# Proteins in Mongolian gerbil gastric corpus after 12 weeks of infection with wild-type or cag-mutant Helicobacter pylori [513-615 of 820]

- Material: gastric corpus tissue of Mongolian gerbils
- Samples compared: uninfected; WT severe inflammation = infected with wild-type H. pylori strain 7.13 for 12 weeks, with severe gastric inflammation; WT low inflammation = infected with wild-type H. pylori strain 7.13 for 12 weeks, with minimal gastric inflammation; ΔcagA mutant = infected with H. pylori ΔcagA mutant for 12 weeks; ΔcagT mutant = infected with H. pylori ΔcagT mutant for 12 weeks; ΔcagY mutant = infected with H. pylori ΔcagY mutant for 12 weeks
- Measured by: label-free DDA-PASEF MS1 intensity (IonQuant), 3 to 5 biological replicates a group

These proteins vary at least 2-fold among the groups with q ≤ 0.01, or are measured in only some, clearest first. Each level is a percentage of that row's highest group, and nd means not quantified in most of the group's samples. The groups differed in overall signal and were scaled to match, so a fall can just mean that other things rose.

{"id": "XP_021507114.1", "protein": "biosynthesis-like domain-containing protein 2", "uninfected": 39, "WT severe inflammation": 27, "WT low inflammation": 95, "ΔcagA mutant": 73, "ΔcagT mutant": 100, "ΔcagY mutant": 72}
{"id": "XP_021505945.1", "protein": "peptidase 3", "uninfected": 45, "WT severe inflammation": 100, "WT low inflammation": 39, "ΔcagA mutant": 52, "ΔcagT mutant": 39, "ΔcagY mutant": 45}
{"id": "XP_021511409.1", "protein": "protein kinase type I-alpha regulatory subunit", "uninfected": 36, "WT severe inflammation": 100, "WT low inflammation": 29, "ΔcagA mutant": 35, "ΔcagT mutant": 42, "ΔcagY mutant": 58}
{"id": "XP_021501061.1", "protein": "repair cross-complementing protein 5", "uninfected": "nd", "WT severe inflammation": 100, "WT low inflammation": 39, "ΔcagA mutant": "nd", "ΔcagT mutant": "nd", "ΔcagY mutant": 25}
{"id": "XP_021509022.1", "protein": "shock domain-containing protein E1 isoform X1", "uninfected": 29, "WT severe inflammation": 100, "WT low inflammation": 29, "ΔcagA mutant": 41, "ΔcagT mutant": 35, "ΔcagY mutant": 31}
{"id": "XP_021501332.1", "protein": "acid-binding protein", "uninfected": 26, "WT severe inflammation": 100, "WT low inflammation": 28, "ΔcagA mutant": "nd", "ΔcagT mutant": 40, "ΔcagY mutant": 27}
{"id": "XP_021513442.1", "protein": "B6-like", "uninfected": 34, "WT severe inflammation": 100, "WT low inflammation": 38, "ΔcagA mutant": 39, "ΔcagT mutant": 43, "ΔcagY mutant": 46}
{"id": "XP_021491419.1", "protein": "dynein 1 light intermediate chain 1", "uninfected": 28, "WT severe inflammation": 100, "WT low inflammation": 39, "ΔcagA mutant": 27, "ΔcagT mutant": 30, "ΔcagY mutant": 28}
{"id": "XP_021486549.1", "protein": "DDI1 homolog 2", "uninfected": 24, "WT severe inflammation": 100, "WT low inflammation": 23, "ΔcagA mutant": 27, "ΔcagT mutant": 25, "ΔcagY mutant": 22}
{"id": "XP_021517055.1", "protein": "inhibitor PI31 subunit", "uninfected": 30, "WT severe inflammation": 100, "WT low inflammation": 36, "ΔcagA mutant": 44, "ΔcagT mutant": 48, "ΔcagY mutant": 44}
{"id": "XP_021514185.1", "protein": "domain-containing protein 22", "uninfected": 29, "WT severe inflammation": 100, "WT low inflammation": 26, "ΔcagA mutant": 24, "ΔcagT mutant": 33, "ΔcagY mutant": 27}
{"id": "XP_021495858.1", "protein": "tyrosine-protein kinase 7", "uninfected": 21, "WT severe inflammation": 100, "WT low inflammation": "nd", "ΔcagA mutant": "nd", "ΔcagT mutant": "nd", "ΔcagY mutant": "nd"}
{"id": "XP_021506538.1", "protein": "ubiquitin-protein ligase TRIP12 isoform X1", "uninfected": 46, "WT severe inflammation": 100, "WT low inflammation": 43, "ΔcagA mutant": 25, "ΔcagT mutant": 31, "ΔcagY mutant": 59}
{"id": "XP_021518899.1", "protein": "disulfide-isomerase A4", "uninfected": 52, "WT severe inflammation": 100, "WT low inflammation": 49, "ΔcagA mutant": 58, "ΔcagT mutant": 47, "ΔcagY mutant": 41}
{"id": "XP_021492327.1", "protein": "", "uninfected": 35, "WT severe inflammation": 100, "WT low inflammation": 39, "ΔcagA mutant": 27, "ΔcagT mutant": 33, "ΔcagY mutant": 32}
{"id": "XP_021499826.1", "protein": "amino acid transporter B(0)", "uninfected": 31, "WT severe inflammation": 100, "WT low inflammation": 50, "ΔcagA mutant": 35, "ΔcagT mutant": 25, "ΔcagY mutant": 32}
{"id": "XP_021499669.1", "protein": "[Meriones unguiculatus]", "uninfected": 95, "WT severe inflammation": 41, "WT low inflammation": 98, "ΔcagA mutant": 100, "ΔcagT mutant": 95, "ΔcagY mutant": 96}
{"id": "XP_021517903.1", "protein": "elongation factor SPT5 isoform X1", "uninfected": 33, "WT severe inflammation": 100, "WT low inflammation": 47, "ΔcagA mutant": 26, "ΔcagT mutant": 45, "ΔcagY mutant": 49}
{"id": "XP_021493188.1", "protein": "neuroprotector homeobox protein isoform X1", "uninfected": "nd", "WT severe inflammation": 100, "WT low inflammation": "nd", "ΔcagA mutant": "nd", "ΔcagT mutant": "nd", "ΔcagY mutant": 27}
{"id": "XP_021504186.1", "protein": "oxidoreductase 75 kDa subunit", "uninfected": 85, "WT severe inflammation": 32, "WT low inflammation": 89, "ΔcagA mutant": 92, "ΔcagT mutant": 100, "ΔcagY mutant": 77}
{"id": "XP_021509768.1", "protein": "L1 domain-containing protein 1", "uninfected": 38, "WT severe inflammation": 100, "WT low inflammation": 31, "ΔcagA mutant": 53, "ΔcagT mutant": 34, "ΔcagY mutant": 47}
{"id": "XP_021504724.1", "protein": "protein 6", "uninfected": 33, "WT severe inflammation": 100, "WT low inflammation": 39, "ΔcagA mutant": 33, "ΔcagT mutant": 30, "ΔcagY mutant": 38}
{"id": "XP_021491439.1", "protein": "[Meriones unguiculatus]", "uninfected": "nd", "WT severe inflammation": 100, "WT low inflammation": 21, "ΔcagA mutant": 27, "ΔcagT mutant": 26, "ΔcagY mutant": 28}
{"id": "XP_021515736.1", "protein": "protein 2/3 complex subunit 1B", "uninfected": 56, "WT severe inflammation": 100, "WT low inflammation": 39, "ΔcagA mutant": 55, "ΔcagT mutant": 51, "ΔcagY mutant": 44}
{"id": "XP_021502677.1", "protein": "domain only protein 7 isoform X3", "uninfected": 100, "WT severe inflammation": 44, "WT low inflammation": 69, "ΔcagA mutant": 81, "ΔcagT mutant": 86, "ΔcagY mutant": 98}
{"id": "XP_021507402.1", "protein": "isoform X1", "uninfected": 41, "WT severe inflammation": 100, "WT low inflammation": 32, "ΔcagA mutant": "nd", "ΔcagT mutant": 41, "ΔcagY mutant": 46}
{"id": "XP_021488640.1", "protein": "protease homolog", "uninfected": 59, "WT severe inflammation": 27, "WT low inflammation": 100, "ΔcagA mutant": 51, "ΔcagT mutant": 60, "ΔcagY mutant": 32}
{"id": "XP_021499984.1", "protein": "integral membrane protein 20", "uninfected": 82, "WT severe inflammation": 38, "WT low inflammation": 99, "ΔcagA mutant": 79, "ΔcagT mutant": 100, "ΔcagY mutant": 97}
{"id": "XP_021502194.1", "protein": "QUALITY PROTEIN: X-ray repair cross-complementing protein 6", "uninfected": "nd", "WT severe inflammation": 100, "WT low inflammation": 37, "ΔcagA mutant": "nd", "ΔcagT mutant": "nd", "ΔcagY mutant": 30}
{"id": "XP_021508123.1", "protein": "ligase", "uninfected": 82, "WT severe inflammation": 31, "WT low inflammation": 100, "ΔcagA mutant": 70, "ΔcagT mutant": 94, "ΔcagY mutant": 67}
{"id": "XP_021486365.1", "protein": "subunit alpha", "uninfected": 100, "WT severe inflammation": 28, "WT low inflammation": 41, "ΔcagA mutant": 83, "ΔcagT mutant": 86, "ΔcagY mutant": 76}
{"id": "XP_021514313.1", "protein": "acetyltransferase component of pyruvate dehydrogenase complex", "uninfected": 88, "WT severe inflammation": 32, "WT low inflammation": 99, "ΔcagA mutant": 100, "ΔcagT mutant": 95, "ΔcagY mutant": 55}
{"id": "XP_021502838.1", "protein": "repeat-containing protein 43", "uninfected": 39, "WT severe inflammation": 100, "WT low inflammation": 26, "ΔcagA mutant": 39, "ΔcagT mutant": 31, "ΔcagY mutant": 23}
{"id": "XP_021517642.1", "protein": "homolog subfamily B member 6 isoform X2", "uninfected": 37, "WT severe inflammation": 100, "WT low inflammation": 57, "ΔcagA mutant": "nd", "ΔcagT mutant": 48, "ΔcagY mutant": 23}
{"id": "XP_021512168.1", "protein": "dehydrogenase protein X component", "uninfected": 69, "WT severe inflammation": 26, "WT low inflammation": 100, "ΔcagA mutant": 67, "ΔcagT mutant": 63, "ΔcagY mutant": 54}
{"id": "XP_021507849.1", "protein": "dehydrogenase [ubiquinone] 1 beta subcomplex subunit 3", "uninfected": 93, "WT severe inflammation": 34, "WT low inflammation": 95, "ΔcagA mutant": 65, "ΔcagT mutant": 100, "ΔcagY mutant": 67}
{"id": "XP_021509376.1", "protein": "[Meriones unguiculatus]", "uninfected": 47, "WT severe inflammation": 100, "WT low inflammation": 50, "ΔcagA mutant": 45, "ΔcagT mutant": 47, "ΔcagY mutant": 51}
{"id": "XP_021491529.1", "protein": "unc-13 homolog D isoform X1", "uninfected": "nd", "WT severe inflammation": 25, "WT low inflammation": 100, "ΔcagA mutant": "nd", "ΔcagT mutant": "nd", "ΔcagY mutant": 90}
{"id": "XP_021490597.1", "protein": "serine-rich protein 2 isoform X1", "uninfected": 24, "WT severe inflammation": 100, "WT low inflammation": 25, "ΔcagA mutant": 29, "ΔcagT mutant": 36, "ΔcagY mutant": 40}
{"id": "XP_021493090.1", "protein": "complex subunit 4", "uninfected": 80, "WT severe inflammation": 26, "WT low inflammation": 99, "ΔcagA mutant": 61, "ΔcagT mutant": 44, "ΔcagY mutant": 100}
{"id": "XP_021497846.1", "protein": "phosphoprotein isoform X2", "uninfected": 42, "WT severe inflammation": 100, "WT low inflammation": 44, "ΔcagA mutant": 40, "ΔcagT mutant": 28, "ΔcagY mutant": 50}
{"id": "XP_021512892.1", "protein": "protein 1 subunit zeta", "uninfected": 51, "WT severe inflammation": 100, "WT low inflammation": 57, "ΔcagA mutant": 40, "ΔcagT mutant": 53, "ΔcagY mutant": 53}
{"id": "XP_021483272.1", "protein": "dehydrogenase type-2", "uninfected": 100, "WT severe inflammation": 38, "WT low inflammation": 86, "ΔcagA mutant": 87, "ΔcagT mutant": 93, "ΔcagY mutant": 68}
{"id": "XP_021494136.1", "protein": "protective protein", "uninfected": "nd", "WT severe inflammation": 100, "WT low inflammation": "nd", "ΔcagA mutant": "nd", "ΔcagT mutant": 31, "ΔcagY mutant": 29}
{"id": "XP_021482945.1", "protein": "partial", "uninfected": 97, "WT severe inflammation": 32, "WT low inflammation": 94, "ΔcagA mutant": 94, "ΔcagT mutant": 100, "ΔcagY mutant": 92}
{"id": "XP_021517027.1", "protein": "DNA-binding protein", "uninfected": 76, "WT severe inflammation": 32, "WT low inflammation": 55, "ΔcagA mutant": 100, "ΔcagT mutant": 66, "ΔcagY mutant": 60}
{"id": "XP_021506276.1", "protein": "during skeletal muscle growth protein 5", "uninfected": 92, "WT severe inflammation": 41, "WT low inflammation": 97, "ΔcagA mutant": 94, "ΔcagT mutant": 100, "ΔcagY mutant": 91}
{"id": "XP_021507811.1", "protein": "proton ATPase subunit B", "uninfected": 51, "WT severe inflammation": 100, "WT low inflammation": 52, "ΔcagA mutant": 47, "ΔcagT mutant": 55, "ΔcagY mutant": 56}
{"id": "XP_021487433.1", "protein": "c oxidase subunit 6A1", "uninfected": 75, "WT severe inflammation": 30, "WT low inflammation": 89, "ΔcagA mutant": 59, "ΔcagT mutant": 100, "ΔcagY mutant": 83}
{"id": "XP_021488771.1", "protein": "triphosphate diphosphohydrolase 1", "uninfected": 38, "WT severe inflammation": 100, "WT low inflammation": 51, "ΔcagA mutant": 43, "ΔcagT mutant": 40, "ΔcagY mutant": 48}
{"id": "XP_021485341.1", "protein": "[Meriones unguiculatus]", "uninfected": 34, "WT severe inflammation": 100, "WT low inflammation": 33, "ΔcagA mutant": 26, "ΔcagT mutant": 29, "ΔcagY mutant": 29}
{"id": "XP_021493584.1", "protein": "ATP-dependent RNA helicase DDX6", "uninfected": 49, "WT severe inflammation": 100, "WT low inflammation": 51, "ΔcagA mutant": 32, "ΔcagT mutant": 50, "ΔcagY mutant": 59}
{"id": "XP_021494089.1", "protein": "domain-containing protein 1", "uninfected": 46, "WT severe inflammation": 100, "WT low inflammation": 86, "ΔcagA mutant": 28, "ΔcagT mutant": 58, "ΔcagY mutant": 52}
{"id": "XP_021507092.1", "protein": "domain-containing family protein 2", "uninfected": 34, "WT severe inflammation": 100, "WT low inflammation": 26, "ΔcagA mutant": "nd", "ΔcagT mutant": 33, "ΔcagY mutant": 27}
{"id": "XP_021511313.1", "protein": "excision repair protein RAD23 homolog B", "uninfected": 45, "WT severe inflammation": 100, "WT low inflammation": 45, "ΔcagA mutant": 48, "ΔcagT mutant": 30, "ΔcagY mutant": 33}
{"id": "XP_021491370.1", "protein": "domain-containing protein 1", "uninfected": 32, "WT severe inflammation": 100, "WT low inflammation": 28, "ΔcagA mutant": "nd", "ΔcagT mutant": "nd", "ΔcagY mutant": 27}
{"id": "XP_021500171.1", "protein": "phosphatase 1 regulatory subunit 21", "uninfected": 48, "WT severe inflammation": 100, "WT low inflammation": 31, "ΔcagA mutant": 51, "ΔcagT mutant": 33, "ΔcagY mutant": 43}
{"id": "XP_021514110.1", "protein": "anhydrase 9", "uninfected": 100, "WT severe inflammation": 32, "WT low inflammation": 75, "ΔcagA mutant": 92, "ΔcagT mutant": 76, "ΔcagY mutant": 75}
{"id": "XP_021506441.1", "protein": "translocase 1", "uninfected": 79, "WT severe inflammation": 35, "WT low inflammation": 97, "ΔcagA mutant": 86, "ΔcagT mutant": 100, "ΔcagY mutant": 74}
{"id": "XP_021495148.1", "protein": "cyclase-associated protein 1 isoform X1", "uninfected": 48, "WT severe inflammation": 100, "WT low inflammation": 57, "ΔcagA mutant": 40, "ΔcagT mutant": 47, "ΔcagY mutant": 43}
{"id": "XP_021483001.1", "protein": "motif-containing protein 2", "uninfected": 79, "WT severe inflammation": 35, "WT low inflammation": 100, "ΔcagA mutant": 85, "ΔcagT mutant": 85, "ΔcagY mutant": 64}
{"id": "XP_021508037.1", "protein": "factor 3A subunit 1", "uninfected": 51, "WT severe inflammation": 100, "WT low inflammation": 57, "ΔcagA mutant": 45, "ΔcagT mutant": 47, "ΔcagY mutant": 54}
{"id": "XP_021512150.1", "protein": "[Meriones unguiculatus]", "uninfected": 91, "WT severe inflammation": 45, "WT low inflammation": 88, "ΔcagA mutant": 87, "ΔcagT mutant": 93, "ΔcagY mutant": 100}
{"id": "XP_021491866.1", "protein": "acid mononucleotide adenylyltransferase 1", "uninfected": 35, "WT severe inflammation": 100, "WT low inflammation": "nd", "ΔcagA mutant": "nd", "ΔcagT mutant": "nd", "ΔcagY mutant": 37}
{"id": "XP_021509333.1", "protein": "protein 25 isoform X1", "uninfected": 32, "WT severe inflammation": 100, "WT low inflammation": 50, "ΔcagA mutant": 37, "ΔcagT mutant": 36, "ΔcagY mutant": 44}
{"id": "XP_021507112.1", "protein": "division cycle and apoptosis regulator protein 1", "uninfected": 48, "WT severe inflammation": 100, "WT low inflammation": 59, "ΔcagA mutant": 49, "ΔcagT mutant": 58, "ΔcagY mutant": 55}
{"id": "XP_021491746.1", "protein": "heavy chain", "uninfected": 38, "WT severe inflammation": 100, "WT low inflammation": 36, "ΔcagA mutant": 41, "ΔcagT mutant": 41, "ΔcagY mutant": 49}
{"id": "XP_021494205.1", "protein": "proteasome non-ATPase regulatory subunit 2", "uninfected": 49, "WT severe inflammation": 100, "WT low inflammation": 49, "ΔcagA mutant": 44, "ΔcagT mutant": 51, "ΔcagY mutant": 46}
{"id": "XP_021491327.1", "protein": "b-c1 complex subunit 2", "uninfected": 86, "WT severe inflammation": 40, "WT low inflammation": 92, "ΔcagA mutant": 85, "ΔcagT mutant": 100, "ΔcagY mutant": 79}
{"id": "XP_021488844.1", "protein": "reticulum resident protein 29", "uninfected": 52, "WT severe inflammation": 100, "WT low inflammation": 52, "ΔcagA mutant": 28, "ΔcagT mutant": 48, "ΔcagY mutant": 62}
{"id": "XP_021487875.1", "protein": "dehydrogenase", "uninfected": 72, "WT severe inflammation": 30, "WT low inflammation": 98, "ΔcagA mutant": 74, "ΔcagT mutant": 100, "ΔcagY mutant": 60}
{"id": "XP_021496628.1", "protein": "domain-containing protein 10", "uninfected": 100, "WT severe inflammation": 37, "WT low inflammation": 76, "ΔcagA mutant": 94, "ΔcagT mutant": 84, "ΔcagY mutant": 87}
{"id": "XP_021507246.1", "protein": "and EF-hand domain-containing protein 1", "uninfected": 79, "WT severe inflammation": 41, "WT low inflammation": 92, "ΔcagA mutant": 91, "ΔcagT mutant": 100, "ΔcagY mutant": 72}
{"id": "XP_021513702.1", "protein": "isoform X1", "uninfected": 32, "WT severe inflammation": 100, "WT low inflammation": 37, "ΔcagA mutant": 28, "ΔcagT mutant": 39, "ΔcagY mutant": 57}
{"id": "XP_021489123.1", "protein": "", "uninfected": 95, "WT severe inflammation": 38, "WT low inflammation": 100, "ΔcagA mutant": 82, "ΔcagT mutant": 86, "ΔcagY mutant": 75}
{"id": "XP_021493765.1", "protein": "dehydrogenase [ubiquinone] 1 alpha subcomplex subunit 13", "uninfected": 90, "WT severe inflammation": 39, "WT low inflammation": 78, "ΔcagA mutant": 84, "ΔcagT mutant": 100, "ΔcagY mutant": 91}
{"id": "XP_021501345.1", "protein": "4.1-like protein 2 isoform X1", "uninfected": 56, "WT severe inflammation": 100, "WT low inflammation": 35, "ΔcagA mutant": 31, "ΔcagT mutant": 43, "ΔcagY mutant": 57}
{"id": "XP_021519051.1", "protein": "synthase", "uninfected": 43, "WT severe inflammation": 100, "WT low inflammation": 35, "ΔcagA mutant": 40, "ΔcagT mutant": 40, "ΔcagY mutant": 38}
{"id": "XP_021498133.1", "protein": "protein isoform X1", "uninfected": 36, "WT severe inflammation": 100, "WT low inflammation": 32, "ΔcagA mutant": 39, "ΔcagT mutant": 39, "ΔcagY mutant": 51}
{"id": "XP_021509281.1", "protein": "transfer flavoprotein-ubiquinone oxidoreductase", "uninfected": 73, "WT severe inflammation": 32, "WT low inflammation": 90, "ΔcagA mutant": 70, "ΔcagT mutant": 100, "ΔcagY mutant": 69}
{"id": "XP_021481959.1", "protein": "biosynthesis O-methyltransferase", "uninfected": 74, "WT severe inflammation": 32, "WT low inflammation": 100, "ΔcagA mutant": 87, "ΔcagT mutant": 73, "ΔcagY mutant": 60}
{"id": "XP_021511494.1", "protein": "6-phosphofructokinase", "uninfected": 69, "WT severe inflammation": 36, "WT low inflammation": 99, "ΔcagA mutant": 63, "ΔcagT mutant": 95, "ΔcagY mutant": 100}
{"id": "XP_021500122.1", "protein": "specific acyl-CoA dehydrogenase", "uninfected": 93, "WT severe inflammation": 43, "WT low inflammation": 92, "ΔcagA mutant": 99, "ΔcagT mutant": 100, "ΔcagY mutant": 69}
{"id": "XP_021511969.1", "protein": "", "uninfected": 57, "WT severe inflammation": 100, "WT low inflammation": 42, "ΔcagA mutant": 31, "ΔcagT mutant": 53, "ΔcagY mutant": 42}
{"id": "XP_021503488.1", "protein": "beta-glucosyltransferase", "uninfected": 33, "WT severe inflammation": 100, "WT low inflammation": 78, "ΔcagA mutant": 31, "ΔcagT mutant": 54, "ΔcagY mutant": 39}
{"id": "XP_021507384.1", "protein": "ligase", "uninfected": 56, "WT severe inflammation": 100, "WT low inflammation": 62, "ΔcagA mutant": 38, "ΔcagT mutant": 55, "ΔcagY mutant": 47}
{"id": "XP_021517865.1", "protein": "assembly chaperone 1 isoform X1", "uninfected": "nd", "WT severe inflammation": 100, "WT low inflammation": 27, "ΔcagA mutant": "nd", "ΔcagT mutant": "nd", "ΔcagY mutant": 30}
{"id": "XP_021497925.1", "protein": "[Meriones unguiculatus]", "uninfected": 45, "WT severe inflammation": 100, "WT low inflammation": 50, "ΔcagA mutant": 37, "ΔcagT mutant": 34, "ΔcagY mutant": 47}
{"id": "XP_021520217.1", "protein": "enzyme-like", "uninfected": 100, "WT severe inflammation": 44, "WT low inflammation": 79, "ΔcagA mutant": 88, "ΔcagT mutant": 88, "ΔcagY mutant": 74}
{"id": "XP_021496499.1", "protein": "protein 5", "uninfected": 32, "WT severe inflammation": 100, "WT low inflammation": 49, "ΔcagA mutant": 41, "ΔcagT mutant": 32, "ΔcagY mutant": 38}
{"id": "XP_021512452.1", "protein": "G/H synthase 1", "uninfected": "nd", "WT severe inflammation": 100, "WT low inflammation": 36, "ΔcagA mutant": "nd", "ΔcagT mutant": 33, "ΔcagY mutant": "nd"}
{"id": "XP_021484297.1", "protein": "purine biosynthetic protein adenosine-3", "uninfected": 30, "WT severe inflammation": 100, "WT low inflammation": 45, "ΔcagA mutant": 34, "ΔcagT mutant": 44, "ΔcagY mutant": 33}
{"id": "XP_021503395.1", "protein": "isoform X1", "uninfected": 74, "WT severe inflammation": 35, "WT low inflammation": 95, "ΔcagA mutant": "nd", "ΔcagT mutant": 90, "ΔcagY mutant": 100}
{"id": "XP_021499770.1", "protein": "[Meriones unguiculatus]", "uninfected": 98, "WT severe inflammation": 36, "WT low inflammation": 92, "ΔcagA mutant": 74, "ΔcagT mutant": 97, "ΔcagY mutant": 100}
{"id": "XP_021496819.1", "protein": "proton ATPase 116 kDa subunit a isoform X1", "uninfected": 29, "WT severe inflammation": 96, "WT low inflammation": 90, "ΔcagA mutant": 33, "ΔcagT mutant": 93, "ΔcagY mutant": 100}
{"id": "XP_021520029.1", "protein": "protein 2/3 complex subunit 2", "uninfected": 43, "WT severe inflammation": 100, "WT low inflammation": 35, "ΔcagA mutant": 53, "ΔcagT mutant": 42, "ΔcagY mutant": 42}
{"id": "XP_021508100.1", "protein": "domain-containing protein 2 isoform X1", "uninfected": 32, "WT severe inflammation": 100, "WT low inflammation": 46, "ΔcagA mutant": 33, "ΔcagT mutant": 44, "ΔcagY mutant": 62}
{"id": "XP_021511552.1", "protein": "RNA helicase DDX39B", "uninfected": 44, "WT severe inflammation": 100, "WT low inflammation": 53, "ΔcagA mutant": 49, "ΔcagT mutant": 58, "ΔcagY mutant": 50}
{"id": "XP_021489394.1", "protein": "finger RNA-binding protein isoform X1", "uninfected": 31, "WT severe inflammation": 100, "WT low inflammation": 58, "ΔcagA mutant": 45, "ΔcagT mutant": 31, "ΔcagY mutant": 44}
{"id": "XP_021483449.1", "protein": "translation initiation factor 4 gamma 2", "uninfected": 51, "WT severe inflammation": 100, "WT low inflammation": 45, "ΔcagA mutant": 38, "ΔcagT mutant": 49, "ΔcagY mutant": 49}
{"id": "XP_021513492.1", "protein": "domain-containing protein BROX", "uninfected": 39, "WT severe inflammation": 100, "WT low inflammation": 33, "ΔcagA mutant": 31, "ΔcagT mutant": 34, "ΔcagY mutant": 35}
{"id": "XP_021506470.1", "protein": "partial", "uninfected": 62, "WT severe inflammation": 100, "WT low inflammation": 57, "ΔcagA mutant": 38, "ΔcagT mutant": 67, "ΔcagY mutant": 56}
{"id": "XP_021510604.1", "protein": "pore complex protein Nup214 isoform X1", "uninfected": 43, "WT severe inflammation": 100, "WT low inflammation": 41, "ΔcagA mutant": "nd", "ΔcagT mutant": 32, "ΔcagY mutant": 48}